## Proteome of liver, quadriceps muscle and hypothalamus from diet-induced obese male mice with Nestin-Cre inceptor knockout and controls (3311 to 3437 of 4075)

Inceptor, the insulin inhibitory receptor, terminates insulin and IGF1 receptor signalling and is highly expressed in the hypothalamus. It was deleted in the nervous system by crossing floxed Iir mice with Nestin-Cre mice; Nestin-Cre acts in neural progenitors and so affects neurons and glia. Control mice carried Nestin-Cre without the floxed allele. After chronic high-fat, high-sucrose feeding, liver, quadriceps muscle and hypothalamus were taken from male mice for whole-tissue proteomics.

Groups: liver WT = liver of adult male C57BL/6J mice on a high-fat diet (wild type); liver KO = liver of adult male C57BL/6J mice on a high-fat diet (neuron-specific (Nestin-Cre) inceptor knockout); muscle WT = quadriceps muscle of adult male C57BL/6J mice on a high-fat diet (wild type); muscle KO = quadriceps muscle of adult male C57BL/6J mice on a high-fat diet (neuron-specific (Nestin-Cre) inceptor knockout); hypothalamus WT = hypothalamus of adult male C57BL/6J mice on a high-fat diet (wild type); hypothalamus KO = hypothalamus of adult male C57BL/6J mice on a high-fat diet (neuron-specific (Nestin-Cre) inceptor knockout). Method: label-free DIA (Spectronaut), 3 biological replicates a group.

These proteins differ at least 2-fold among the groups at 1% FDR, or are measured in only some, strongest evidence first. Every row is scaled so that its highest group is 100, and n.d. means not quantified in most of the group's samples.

| Gene | Accession | Name | liver WT | liver KO | muscle WT | muscle KO | hypothalamus WT | hypothalamus KO |
| --- | --- | --- | --- | --- | --- | --- | --- | --- |
| Naalad2 | Q9CZR2 | N-acetylated-alpha-linked acidic dipeptidase 2 | 24 | 26 | 100 | 62 | n.d. | n.d. |
| Csnk2a1 | Q60737 | Casein kinase II subunit alpha | 35 | 56 | 90 | 88 | 82 | 100 |
| Vps41 | Q5KU39 | Vacuolar protein sorting-associated protein 41 homolog | 43 | 32 | 100 | 84 | 86 | 96 |
| RO60 | O08848 | RNA-binding protein Ro60 | n.d. | 22 | n.d. | n.d. | 100 | 100 |
| Faf1 | P54731 | FAS-associated factor 1 | 45 | 37 | 100 | 73 | 73 | 72 |
| Sec24c | A0A286YDI8 | Isoform of G3X972, Sec24-related gene family, member C (S. cerevisiae) | 100 | 88 | 41 | 37 | 57 | 62 |
| Idh2 | P54071 | Isocitrate dehydrogenase [NADP], mitochondrial | 45 | 45 | 61 | 100 | 29 | 30 |
| Ccnt1 | Q9QWV9 | Cyclin-T1 | 100 | 97 | n.d. | n.d. | 39 | 38 |
| Mdn1 | A2ANY6 | Midasin | 41 | 27 | n.d. | n.d. | 100 | 81 |
| Sirt5 | Q8K2C6 | NAD-dependent protein deacylase sirtuin-5, mitochondrial | 44 | 65 | 100 | 98 | 31 | 32 |
| Sel1l | Q9Z2G6 | Protein sel-1 homolog 1 | 100 | 82 | 35 | 40 | 46 | 50 |
| Tmco1 | Q921L3 | Calcium load-activated calcium channel | 100 | 52 | 60 | 63 | 25 | 24 |
| Marchf5 | Q3KNM2 | E3 ubiquitin-protein ligase MARCHF5 | 45 | 59 | 100 | 97 | 31 | 33 |
| Slc39a7 | Q31125 | Zinc transporter SLC39A7 | 27 | 13 | n.d. | n.d. | 100 | 74 |
| Macroh2a1 | Q9QZQ8 | Core histone macro-H2A.1 | 51 | 53 | 40 | 47 | 100 | 88 |
| Mat2a | Q3THS6 | S-adenosylmethionine synthase isoform type-2 | 57 | 47 | 100 | 88 | 65 | 66 |
| Atp5f1b | P56480 | ATP synthase F(1) complex catalytic subunit beta, mitochondrial | 43 | 32 | 100 | 96 | 58 | 58 |
| Fam210a | Q8BGY7 | Protein FAM210A | 45 | 34 | 79 | 100 | 46 | 44 |
| Chmp2b | Q8BJF9 | Charged multivesicular body protein 2b | 42 | 29 | n.d. | n.d. | 95 | 100 |
| Fbl | P35550 | rRNA 2'-O-methyltransferase fibrillarin | 100 | 89 | 36 | 36 | 85 | 73 |
| Tmx3 | Q8BXZ1 | Protein disulfide-isomerase TMX3 | 36 | 34 | 45 | 46 | 100 | 80 |
| Mrrf | Q9D6S7 | Ribosome-recycling factor, mitochondrial | 44 | 27 | n.d. | n.d. | 100 | 95 |
| Rtkn | Q8C6B2 | Rhotekin | 28 | 24 | n.d. | n.d. | 100 | 76 |
| Ist1 | Q9CX00 | IST1 homolog | 66 | 58 | 50 | 37 | 98 | 100 |
| Guk1 | Q64520 | Guanylate kinase | 50 | 59 | 53 | 39 | 100 | 98 |
| Etf1 | Q8BWY3 | Eukaryotic peptide chain release factor subunit 1 | 100 | 85 | 32 | 38 | 53 | 50 |
| Selenoo | Q9DBC0 | Protein adenylyltransferase SelO, mitochondrial | 100 | 100 | 38 | 39 | 44 | 52 |
| Acot2 | Q9QYR9 | Acyl-coenzyme A thioesterase 2, mitochondrial | 69 | 75 | 100 | 51 | 39 | 26 |
| Rpl14 | Q9CR57 | Large ribosomal subunit protein eL14 | 100 | 81 | 48 | 39 | 43 | 32 |
| Baz1b | Q9Z277 | Tyrosine-protein kinase BAZ1B | 60 | 100 | 34 | 24 | 43 | 45 |
| Raph1 | F2Z3U3 | Ras association (RalGDS/AF-6) and pleckstrin homology domains 1 | 80 | 97 | 30 | 24 | 100 | 94 |
| Ccdc51 | Q3URS9 | Mitochondrial potassium channel | 72 | 82 | 89 | 100 | 37 | 42 |
| Ipo7 | Q9EPL8 | Importin-7 | 45 | 49 | 100 | 92 | 58 | 65 |
| U2af2 | P26369 | Splicing factor U2AF 65 kDa subunit | 89 | 85 | 52 | 44 | 100 | 92 |
| Dnajc2 | P54103 | DnaJ homolog subfamily C member 2 | 100 | 79 | 62 | 45 | 36 | 33 |
| Nek9 | Q8K1R7 | Serine/threonine-protein kinase Nek9 | 37 | 30 | 100 | 76 | 37 | 39 |
| Amt | Q8CFA2 | Aminomethyltransferase, mitochondrial | 100 | 91 | n.d. | n.d. | 40 | 33 |
| Herc4 | Q6PAV2 | Probable E3 ubiquitin-protein ligase HERC4 | 57 | 70 | 95 | 100 | 34 | 38 |
| Ak4 | Q9WUR9 | Adenylate kinase 4, mitochondrial | 98 | 90 | 33 | 55 | 100 | 86 |
| Skic8 | Q9ERF3 | Superkiller complex protein 8 | 55 | 100 | 84 | 77 | 36 | 37 |
| Safb2 | Q80YR5 | Scaffold attachment factor B2 | 79 | 100 | 43 | 44 | 42 | 38 |
| Atic | Q9CWJ9 | Bifunctional purine biosynthesis protein ATIC | 51 | 48 | 91 | 89 | 100 | 96 |
| Rpl37 | Q9D823 | Large ribosomal subunit protein eL37 | 73 | 100 | 67 | 61 | 35 | 27 |
| Heatr5b | Q8C547 | HEAT repeat-containing protein 5B | 58 | 78 | 34 | 28 | 95 | 100 |
| Nudt2 | P56380 | Bis(5'-nucleosyl)-tetraphosphatase [asymmetrical] | 48 | 27 | 30 | 34 | 77 | 100 |
| Dcps | Q9DAR7 | m7GpppX diphosphatase | 51 | 92 | 29 | 62 | 77 | 100 |
| Lingo1 | Q9D1T0 | Leucine-rich repeat and immunoglobulin-like domain-containing nogo receptor-interacting protein 1 | n.d. | n.d. | n.d. | 36 | 93 | 100 |
| Rap2c | Q8BU31 | Ras-related protein Rap-2c | 44 | 39 | 72 | 48 | 100 | 83 |
| Wipi2 | Q80W47 | WD repeat domain phosphoinositide-interacting protein 2 | 45 | 33 | 35 | 42 | 95 | 100 |
| Slmap | Q3URD3 | Sarcolemmal membrane-associated protein | 40 | 46 | 92 | 100 | 63 | 66 |
| Poglut1 | Q8BYB9 | Protein O-glucosyltransferase 1 | 35 | 47 | 58 | 66 | 97 | 100 |
| Uap1 | Q91YN5 | UDP-N-acetylhexosamine pyrophosphorylase | 100 | 95 | 45 | 29 | 38 | 49 |
| Gbf1 | Q6DFZ1 | Golgi-specific brefeldin A-resistance guanine nucleotide exchange factor 1 | 85 | 100 | 61 | 69 | 41 | 39 |
| Ears2 | Q9CXJ1 | Nondiscriminating glutamyl-tRNA synthetase EARS2, mitochondrial | 66 | 85 | 100 | 64 | 52 | 36 |
| Mthfd2l | D3YZG8 | Bifunctional methylenetetrahydrofolate dehydrogenase/cyclohydrolase 2, mitochondrial | n.d. | n.d. | 25 | n.d. | 100 | 94 |
| Crk | Q64010 | Adapter molecule crk | 37 | 53 | 75 | 100 | 93 | 97 |
| Bltp2 | Q5SYL3 | Bridge-like lipid transfer protein family member 2 | 35 | 27 | 46 | 64 | 100 | 87 |
| Bax | Q07813 | Apoptosis regulator BAX | 37 | 41 | n.d. | n.d. | 96 | 100 |
| Mgam | A0A571BF69 | Maltase-glucoamylase | 100 | 98 | 34 | n.d. | 28 | 30 |
| Adss2 | P46664 | Adenylosuccinate synthetase isozyme 2 | 54 | 39 | n.d. | n.d. | 100 | 94 |
| Tsc22d2 | E9Q7M2 | TSC22 domain family protein 2 | 26 | 27 | n.d. | n.d. | 100 | 89 |
| Steap4 | Q923B6 | Metalloreductase STEAP4 | 94 | 100 | 47 | 50 | n.d. | n.d. |
| Hdac2 | P70288 | Histone deacetylase 2 | 100 | 79 | 35 | 43 | 61 | 55 |
| Snrpb | P27048 | Small nuclear ribonucleoprotein-associated protein B | 96 | 100 | 41 | 31 | 62 | 79 |
| Ank1 | Q02357 | Ankyrin-1 | 42 | 29 | 50 | 51 | 93 | 100 |
| Galnt2 | Q6PB93 | Polypeptide N-acetylgalactosaminyltransferase 2 | 100 | 79 | 48 | 31 | 77 | 78 |
| Actn4 | P57780 | Alpha-actinin-4 | 100 | 93 | 60 | 68 | 42 | 41 |
| Psmd14 | O35593 | 26S proteasome non-ATPase regulatory subunit 14 | 96 | 100 | 50 | 61 | 45 | 44 |
| Arfip1 | G5E8V9 | Arfaptin-1 | 100 | 89 | 36 | 49 | 67 | 61 |
| Arfgef1 | G3X9K3 | Brefeldin A-inhibited guanine nucleotide-exchange protein 1 | 90 | 100 | 52 | 29 | 70 | 76 |
| Mrps34 | Q9JIK9 | Small ribosomal subunit protein mS34 | 79 | 91 | 100 | 91 | 44 | 45 |
| Cnst | Q8CBC4 | Consortin | 25 | 32 | 85 | 100 | 36 | 28 |
| Ilvbl | Q8BU33 | 2-hydroxyacyl-CoA lyase 2 | 85 | 70 | 100 | n.d. | 31 | 28 |
| Ddx46 | Q569Z5 | Probable ATP-dependent RNA helicase DDX46 | 52 | 45 | 68 | 100 | 38 | 34 |
| Gar1 | Q9CY66 | H/ACA ribonucleoprotein complex subunit 1 | 48 | 44 | n.d. | n.d. | 88 | 100 |
| Mios | Q8VE19 | GATOR2 complex protein MIOS | 62 | 57 | 41 | 46 | 100 | 89 |
| Usp4 | P35123 | Ubiquitin carboxyl-terminal hydrolase 4 | 61 | 65 | 97 | 100 | 45 | 43 |
| Nif3l1 | Q9EQ80 | NIF3-like protein 1 | 40 | 38 | 63 | 65 | 92 | 100 |
| Megf8 | P60882 | Multiple epidermal growth factor-like domains protein 8 | 61 | 33 | n.d. | n.d. | 91 | 100 |
| Hdac3 | O88895 | Histone deacetylase 3 | 100 | 95 | 47 | 35 | 61 | 61 |
| Ddc | O88533 | Aromatic-L-amino-acid decarboxylase | 35 | 36 | n.d. | n.d. | 100 | 83 |
| Dock4 | P59764 | Dedicator of cytokinesis protein 4 | 30 | 47 | n.d. | n.d. | 100 | 97 |
| Slc7a2 | P18581 | Cationic amino acid transporter 2 | 100 | 54 | n.d. | n.d. | 33 | 24 |
| Pcyox1 | Q9CQF9 | Prenylcysteine oxidase 1 | 100 | 97 | 69 | 79 | 49 | 54 |
| Qrich1 | Q3UA37 | Transcriptional regulator QRICH1 | 95 | 100 | 30 | 45 | 49 | 43 |
| Aaas | P58742 | Aladin | 42 | 67 | 100 | 90 | 33 | 33 |
| Elmod1 | Q3V1U8 | ELMO domain-containing protein 1 | n.d. | 34 | n.d. | n.d. | 100 | 92 |
| Bcap31 | Q61335 | B-cell receptor-associated protein 31 | 100 | 90 | 71 | 67 | 42 | 40 |
| Rabggta | Q9JHK4 | Geranylgeranyl transferase type-2 subunit alpha | 41 | 43 | 100 | 96 | 80 | 87 |
| Dyrk1a | Q61214 | Dual specificity tyrosine-phosphorylation-regulated kinase 1A | 30 | 35 | 63 | 47 | 100 | 74 |
| Cox5b | P19536 | Cytochrome c oxidase subunit 5B, mitochondrial | 37 | 34 | 84 | 100 | 34 | 39 |
| Emc8 | O70378 | ER membrane protein complex subunit 8 | 100 | 94 | 40 | 30 | 62 | 71 |
| Fam98b | Q80VD1 | Protein FAM98B | 48 | 43 | 55 | 58 | 98 | 100 |
| Kifbp | Q6ZPU9 | KIF-binding protein | 42 | 28 | 41 | 44 | 100 | 88 |
| ENSMUSG00000116563 | A0A338P6I9 | Predicted gene, 56451 | 36 | 36 | 100 | 66 | 30 | 37 |
| As3mt | Q91WU5 | Arsenite methyltransferase | 100 | 99 | 53 | 65 | 61 | 42 |
| Polr2a | P08775 | DNA-directed RNA polymerase II subunit RPB1 | 45 | 50 | 99 | 100 | 55 | 49 |
| Rpl6 | P47911 | Large ribosomal subunit protein eL6 | 100 | 72 | 44 | 35 | 59 | 52 |
| Mcts1 | Q9DB27 | Malignant T-cell-amplified sequence 1 | 44 | 38 | 73 | 100 | 59 | 58 |
| Cyp2s1 | Q9DBX6 | Cytochrome P450 2S1 | n.d. | 30 | n.d. | n.d. | 100 | 85 |
| Bcs1l | Q9CZP5 | Mitochondrial chaperone BCS1 | 42 | 37 | 71 | 100 | 97 | 90 |
| Lias | Q99M04 | Lipoyl synthase, mitochondrial | 40 | 26 | n.d. | n.d. | 75 | 100 |
| Kcnma1 | Q08460 | Calcium-activated potassium channel subunit alpha-1 | n.d. | n.d. | 61 | 40 | 84 | 100 |
| Acbd3 | Q8BMP6 | Golgi resident protein GCP60 | 82 | 100 | 46 | 30 | 94 | 94 |
| Tfrc | Q62351 | Transferrin receptor protein 1 | 41 | 37 | 69 | 76 | 92 | 100 |
| Prpf6 | Q91YR7 | Pre-mRNA-processing factor 6 | 85 | 100 | 40 | 35 | 73 | 71 |
| Dusp29 | Q8BK84 | Dual specificity phosphatase 29 | n.d. | n.d. | 100 | 43 | n.d. | n.d. |
| Larp7 | Q05CL8 | La-related protein 7 | 89 | 100 | 39 | 36 | 65 | 65 |
| Tamm41 | Q3TUH1 | Phosphatidate cytidylyltransferase, mitochondrial | 38 | 47 | 78 | 96 | 97 | 100 |
| Ergic1 | Q9DC16 | Endoplasmic reticulum-Golgi intermediate compartment protein 1 | 100 | 98 | 59 | 45 | 87 | 92 |
| Ap1m1 | P35585 | AP-1 complex subunit mu-1 | 85 | 63 | 37 | 69 | 89 | 100 |
| Rnf181 | Q9CY62 | E3 ubiquitin-protein ligase RNF181 | 94 | 100 | 91 | 83 | 43 | 45 |
| Ldlrap1 | Q8C142 | Low density lipoprotein receptor adapter protein 1 | 100 | 76 | n.d. | n.d. | n.d. | 26 |
| Fam234a | Q8C0Z1 | Protein FAM234A | 100 | 80 | 26 | 36 | 63 | 68 |
| Rps7 | P62082 | Small ribosomal subunit protein eS7 | 100 | 97 | 39 | 40 | 48 | 44 |
| Tbc1d22a | Q8R5A6 | TBC1 domain family member 22A | 42 | 52 | 85 | 100 | 34 | 36 |
| U2af1 | Q9D883 | Splicing factor U2AF 35 kDa subunit | 56 | 47 | n.d. | n.d. | 84 | 100 |
| Glb1 | P23780 | Beta-galactosidase | 69 | 100 | n.d. | 43 | 42 | 42 |
| Usp33 | Q8R5K2 | Ubiquitin carboxyl-terminal hydrolase 33 | 100 | 80 | n.d. | n.d. | 31 | 27 |
| Itgb1bp2 | Q9R000 | Integrin beta-1-binding protein 2 | n.d. | n.d. | 100 | 28 | n.d. | n.d. |
| Ptgr2 | Q8VDQ1 | Prostaglandin reductase 2 | 60 | 68 | 86 | 100 | 36 | 35 |
| Psph | Q99LS3 | Phosphoserine phosphatase | 41 | 40 | 83 | 71 | 99 | 100 |
| Rangap1 | P46061 | Ran GTPase-activating protein 1 | 43 | 38 | 53 | 39 | 100 | 90 |
| Mrpl2 | Q9D773 | Large ribosomal subunit protein uL2m | 32 | 33 | n.d. | 100 | 34 | 34 |
| Vps29 | Q9QZ88 | Vacuolar protein sorting-associated protein 29 | 66 | 80 | 46 | 44 | 99 | 100 |
| Dhodh | O35435 | Dihydroorotate dehydrogenase (quinone), mitochondrial | 28 | 46 | 100 | 87 | 54 | 54 |
| Mtor | Q9JLN9 | Serine/threonine-protein kinase mTOR | 46 | 58 | 60 | 50 | 99 | 100 |